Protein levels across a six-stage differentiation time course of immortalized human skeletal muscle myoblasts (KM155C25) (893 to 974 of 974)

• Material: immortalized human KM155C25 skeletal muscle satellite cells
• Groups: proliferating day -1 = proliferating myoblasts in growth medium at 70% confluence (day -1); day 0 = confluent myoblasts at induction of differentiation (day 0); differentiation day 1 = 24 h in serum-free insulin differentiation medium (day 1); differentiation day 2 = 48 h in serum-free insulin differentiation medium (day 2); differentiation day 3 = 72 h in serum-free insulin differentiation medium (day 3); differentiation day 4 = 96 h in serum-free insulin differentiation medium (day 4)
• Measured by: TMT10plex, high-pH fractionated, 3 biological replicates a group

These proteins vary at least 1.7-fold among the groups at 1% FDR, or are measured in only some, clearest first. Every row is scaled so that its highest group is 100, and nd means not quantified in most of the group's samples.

gene	accession	proliferating day -1	day 0	differentiation day 1	differentiation day 2	differentiation day 3	differentiation day 4
RPL32	P62910	100	58	67	68	55	53
DAB2IP	Q5VWQ8	63	62	55	76	91	100
SNRK	Q9NRH2	59	57	100	94	74	69
ATP6V1G1	O75348	93	62	100	100	70	48
RPL15	P61313	100	60	68	68	57	55
UQCR10	Q9UDW1	74	55	85	100	75	69
CD9	P21926	100	91	82	84	62	55
TRIM9	Q9C026	53	63	71	96	100	88
OAS3	Q9Y6K5	55	60	60	59	73	100
DYRK1A	Q13627	58	69	64	72	91	100
TMEM120B	A0PK00	57	60	63	71	94	100
MIS18BP1	Q6P0N0	100	91	54	51	45	42
RIOK3	O14730	64	66	57	78	91	100
ZNF791	Q3KP31	100	84	89	100	60	57
ESD	P10768	100	60	92	91	56	60
POLA1	P09884	100	94	68	55	63	65
PCDH7	O60245	60	67	54	63	91	100
NDUFB10	O96000	74	55	84	100	70	66
COMMD10	Q9Y6G5	55	79	66	61	80	100
NECTIN1	Q15223	55	67	69	80	100	88
RPL8	P62917	100	64	74	75	56	54
COL2A1	P02458	100	76	39	56	52	47
YWHAE	P62258	100	67	92	92	62	57
HSD17B8	Q92506	56	71	82	88	97	100
SAMD4A	Q9UPU9	64	57	57	65	87	100
NLRX1	Q86UT6	56	74	73	88	97	100
RAB1B	Q9H0U4	100	66	69	70	59	56
SPIN1	Q9Y657	100	81	91	83	58	55
MYH7B	A7E2Y1	40	43	47	39	78	100
LIX1L	Q8IVB5	100	96	70	73	59	57
VMAC	Q2NL98	54	80	80	83	92	100
TTC39B	Q5VTQ0	59	64	55	58	78	100
TSPAN6	O43657	66	74	100	74	57	59
EIF2B1	Q14232	100	67	74	76	64	57
NPAT	Q14207	100	85	70	63	58	59
MFGE8	Q08431	57	70	69	59	80	100
MAN2A2	P49641	72	77	45	80	92	100
TMSB4X	P62328	91	79	100	93	58	48
NDUFV3	P56181	54	57	71	83	92	100
HMGN2	P05204	80	66	90	100	70	50
GAPDH	P04406	100	64	94	93	67	57
GSTP1	P09211	100	57	71	74	54	51
SV2A	Q7L0J3	98	100	83	70	58	57
AP3S2	P59780	73	69	58	64	90	100
MTFR1	Q15390	100	88	73	78	64	56
EIF1	P41567	100	65	80	77	65	57
INSR	P06213	57	68	78	88	100	88
RACK1	P63244	100	70	74	76	66	57
CUEDC1	Q9NWM3	87	55	72	100	63	57
RPL29	P47914	100	57	72	85	48	49
EYA3	Q99504	100	62	98	96	68	56
CPS1	P31327	55	65	90	80	84	100
HECW2	Q9P2P5	57	73	70	71	96	100
PITPNA	Q00169	100	63	80	77	57	59
FLVCR2	Q9UPI3	52	71	100	87	94	97
DMAC2L	Q99766	57	61	68	72	90	100
NLRP10	Q86W26	97	100	66	62	59	56
ARID5B	Q14865	90	100	87	78	55	72
LAPTM4A	Q15012	72	92	100	57	54	65
MB	P02144	48	56	60	56	77	100
TRAK1	Q9UPV9	58	68	65	70	81	100
PHLDA1	Q8WV24	100	85	61	54	53	58
SCML2	Q9UQR0	97	88	100	95	62	56
SS18	Q15532	100	84	69	79	65	55
EMC7	Q9NPA0	100	59	76	78	57	54
POTEJ	P0CG39	100	93	79	78	66	56
PHACTR2	O75167	100	86	85	98	62	52
FZD1	Q9UP38	78	100	57	58	58	62
H2AC12	Q96KK5	54	61	100	94	76	66
HMGN3	Q15651	57	76	92	97	100	86
TFPI	P10646	98	100	77	73	51	52
GALNT5	Q7Z7M9	94	100	56	61	76	82
SKA2	Q8WVK7	100	92	69	56	62	65
CRIP2	P52943	75	52	85	100	81	75
SIX1	Q15475	100	88	85	96	78	57
NOG	Q13253	100	83	60	60	64	57
PSMB10	P40306	100	77	61	76	52	63
ZBTB10	Q96DT7	55	53	61	79	100	78
VANGL1	Q8TAA9	88	100	81	86	64	48
SELENON	Q9NZV5	85	100	86	60	60	50
PYCR1	P32322	62	50	58	49	78	100
KATNIP	O60303	53	70	71	58	92	100